## Proteome of in vivo-developed bovine embryos at the 4–6 cell, 8–12 cell and blastocyst stages

Holstein cows and heifers were synchronised, superovulated and inseminated, and their embryos were flushed from the oviduct or uterus at defined stages. Pools of four embryos at each stage were analysed whole. In cattle, the embryo's own genome switches on in earnest around the 8-cell stage. Before then, development runs on maternal RNAs and proteins stored in the oocyte. By the blastocyst stage the embryo has formed a fluid-filled cavity and split into trophectoderm and inner cell mass.

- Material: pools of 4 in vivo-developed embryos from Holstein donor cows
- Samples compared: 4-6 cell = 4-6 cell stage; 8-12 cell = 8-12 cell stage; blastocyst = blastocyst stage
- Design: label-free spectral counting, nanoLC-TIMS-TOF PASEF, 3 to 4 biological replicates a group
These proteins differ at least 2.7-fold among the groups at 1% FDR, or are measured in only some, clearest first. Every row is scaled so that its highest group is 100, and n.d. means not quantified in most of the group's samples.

symbol	description	4-6 cell	8-12 cell	blastocyst
KRT18	Keratin 18	12	4	100
SND1	Staphylococcal nuclease domain-containing protein 1	4	n.d.	100
KRT8	Keratin, type II cytoskeletal 8	10	2	100
TKT	Transketolase	9	3	100
LRPPRC	Leucine rich pentatricopeptide repeat containing	5	n.d.	100
GPC1	Glypican-1	38	100	6
TMEM43	Transmembrane protein 43	100	96	8
ACSL5	Acyl-CoA synthetase long-chain family member 5	100	78	7
CKB	Creatine kinase B-type	14	2	100
PTBP1	Polypyrimidine tract-binding protein 1	22	6	100
RRBP1	Ribosome binding protein 1	9	6	100
FLNB	Filamin B	12	6	100
DDX17	RNA helicase	n.d.	8	100
NOP56	Nucleolar protein 56	8	n.d.	100
MYO5B	Myosin VB	100	69	9
HDLBP	High density lipoprotein binding protein	11	9	100
AGRN	Agrin	100	63	6
PIWIL3	PIWIL3	100	61	10
MYH9	Myosin heavy chain 9	22	10	100
HMOX2	Heme oxygenase (biliverdin-producing)	100	78	10
NEU1	Sialidase-1	10	14	100
NDC1	Nucleoporin NDC1	100	80	10
CLGN	Calmegin	68	100	9
LASP1	LIM and SH3 domain protein 1	8	n.d.	100
KHSRP	KH-type splicing regulatory protein	8	17	100
LMNB1	Lamin B1	29	8	100
FN1	Fibronectin	7	10	100
RPS2	Small ribosomal subunit protein uS5	27	8	100
AHNAK	AHNAK nucleoprotein	10	n.d.	100
NHERF1	Na(+)/H(+) exchange regulatory cofactor NHE-RF1	10	17	100
HNRNPM	Heterogeneous nuclear ribonucleoprotein M	13	7	100
YBX1	Y-box-binding protein 1	17	13	100
LGALS7	Galectin	10	n.d.	100
CFDP2	Craniofacial development protein 2	11	12	100
UTS2B	Urotensin 2B	100	83	11
PABPC1	Polyadenylate-binding protein 1	35	8	100
HNRNPH1	Heterogeneous nuclear ribonucleoprotein H1	12	17	100
RBMX	RNA-binding motif protein, X chromosome	12	15	100
RAB6B	Ras-related protein Rab-6B	61	100	7
EIF3C	Eukaryotic translation initiation factor 3 subunit C	14	12	100
HNRNPL	Heterogeneous nuclear ribonucleoprotein L	31	12	100
LETM1	Mitochondrial proton/calcium exchanger protein	29	10	100
ITPR1	Inositol 1,4,5-trisphosphate receptor type 1	100	47	10
YBX2	Y-box binding protein 2	100	95	15
EIF3A	Eukaryotic translation initiation factor 3 subunit A	15	9	100
ANPEP	Aminopeptidase N	n.d.	11	100
FLNC	Filamin C	14	n.d.	100
TACC3	TACC3 protein	100	81	10
RPL17	Large ribosomal subunit protein uL22	25	11	100
RPL10A	Large ribosomal subunit protein uL1	20	13	100
PLIN3	Perilipin	14	n.d.	100
EFTUD2	116 kDa U5 small nuclear ribonucleoprotein component	15	n.d.	100
MCM7	DNA replication licensing factor MCM7	31	14	100
LRPAP1	LDL receptor related protein associated protein 1	17	18	100
ARG2	Arginase-2, mitochondrial	30	16	100
GLUD1	Glutamate dehydrogenase 1, mitochondrial	14	32	100
SSB	Lupus La protein homolog	24	16	100
IGFBP3	Insulin-like growth factor-binding protein 3	100	12	14
NCL	Nucleolin	24	17	100
RPSA	Small ribosomal subunit protein uS2	16	15	100
ILF3	Interleukin enhancer binding factor 3	18	n.d.	100
ESYT1	Extended synaptotagmin 1	100	89	20
ACCSL	Aminotran_1_2 domain-containing protein	74	100	21
PDIA4	Protein disulfide-isomerase A4	83	100	20
APMAP	Adipocyte plasma membrane-associated protein	67	100	17
MCM4	DNA helicase	13	18	100
NARS	Asparagine--tRNA ligase, cytoplasmic	18	14	100
ATP6V0A1	V-type proton ATPase 116 kDa subunit a 1	74	100	12
FMNL2	Formin-like protein 2	67	100	14
GM2A	GM2 ganglioside activator	13	n.d.	100
DHX9	ATP-dependent RNA helicase A	18	n.d.	100
HIP1	Huntingtin interacting protein 1	n.d.	18	100
DNAJC3	DnaJ homolog subfamily C member 3	60	100	18
PARP1	Poly [ADP-ribose] polymerase 1	18	35	100
STRAP	Serine-threonine kinase receptor-associated protein	27	16	100
POR	NADPH--cytochrome P450 reductase	100	81	20
NACA	Nascent polypeptide-associated complex subunit alpha	27	18	100
GSN	Gelsolin	73	100	12
NPM1	Nucleophosmin	35	20	100
RPS4	Small ribosomal subunit protein eS4	16	13	100
SACM1L	Phosphatidylinositol-3-phosphatase SAC1	76	100	18
P4HA1	Prolyl 4-hydroxylase subunit alpha-1	100	55	14
GAS6	Growth arrest specific 6	84	100	18
ERLIN2	Erlin-2	80	100	19
RAB9A	RAB9A, member RAS oncogene family	100	89	23
G3BP1	Ras GTPase-activating protein-binding protein 1	13	15	100
CYB5A	Cytochrome b5	67	100	20
ANXA6	Annexin A6	19	38	100
NCLN	Nicalin	100	61	17
EEF2	Elongation factor 2	20	25	100
HNRNPK	Heterogeneous nuclear ribonucleoprotein K	35	26	100
RPL3	Large ribosomal subunit protein uL3	34	16	100
TAGLN2	Transgelin-2	20	n.d.	100
RAB2A	RAB2A, member RAS oncogene family	100	87	28
PPIB	Peptidyl-prolyl cis-trans isomerase B	67	100	19
LOC515570	SpaA domain-containing protein	100	99	26
LMAN2	LMAN2 protein	92	100	26
ATP1A1	Sodium/potassium-transporting ATPase subunit alpha-1	35	28	100
TMX2	Thioredoxin-related transmembrane protein 2	96	100	26
RAB1A	RAB1A, member RAS oncogene family	98	100	23
HYOU1	Hypoxia up-regulated 1	100	88	28
ABCB1	Uncharacterized protein	100	67	26
SFPQ	Splicing factor proline and glutamine rich	23	n.d.	100
HNRNPD	Heterogeneous nuclear ribonucleoprotein D	26	22	100
HNRNPA2B1	Heterogeneous nuclear ribonucleoproteins A2/B1	20	24	100
DDX6	RNA helicase	100	59	23
SCPEP1	Carboxypeptidase	n.d.	20	100
RPS3A	Small ribosomal subunit protein eS1	24	n.d.	100
RAB5A	Ras-related protein Rab-5A	100	63	23
SQOR	Pyr_redox_2 domain-containing protein	83	100	27
LAMTOR5	Ragulator complex protein LAMTOR5	100	97	27
TMX1	Thioredoxin-related transmembrane protein 1	94	100	29
EPB41L2	Erythrocyte membrane protein band 4.1 like 2	81	100	30
CKAP5	Cytoskeleton associated protein 5	100	85	29
HTRA1	Serine protease HTRA1	38	29	100
SLC25A15	Solute carrier family 25 (Mitochondrial carrier	90	100	34
CYB5R3	NADH-cytochrome b5 reductase 3	97	100	24
SURF4	Surfeit locus protein 4	100	64	26
CNP	2',3'-cyclic-nucleotide 3'-phosphodiesterase	85	100	31
RARRES1	Retinoic acid receptor responder (Tazarotene induced) 1	100	80	31
CLIC1	Chloride intracellular channel protein 1	27	28	100
SLC25A13	Solute carrier family 25 member 13	100	87	34
MAP4	Microtubule-associated protein 4	26	30	100
IGF2BP3	Insulin like growth factor 2 mRNA binding protein 3	100	79	28
HSPA4L	Heat shock protein family A (Hsp70) member 4 like	80	100	35
ASTL	Metalloendopeptidase	100	85	32
SLC25A24	Mitochondrial adenyl nucleotide antiporter SLC25A24	75	100	37
TALDO1	Transaldolase	31	44	100
RMDN3	Regulator of microtubule dynamics protein 3	100	90	34
APOA1	Apolipoprotein A-I	100	94	37
RAB7A	Ras-related protein Rab-7a	81	100	36
SEC22B	SEC22 homolog B, vesicle trafficking protein	100	92	35
RPLP0	60S acidic ribosomal protein P0	44	36	100

Several proteins reach their highest levels in the blastocyst. They include the epithelial keratins KRT8 and KRT18, creatine kinase B, fibronectin, LASP1 and AHNAK, along with RNA-processing and ribosome-biogenesis proteins such as NOP56, nucleolin, PTBP1 and DDX17, which fits trophectoderm formation and active embryonic transcription. The ER chaperones HYOU1, DNAJC3 and calmegin and the germline Argonaute PIWIL3 are highest at the cleavage stages and fall sharply by the blastocyst, consistent with the use of maternally stored protein. Blastocysts came partly from different donors, including heifers flushed non-surgically, and partly from different sires than the earlier stages, so some differences may reflect parentage as well as stage.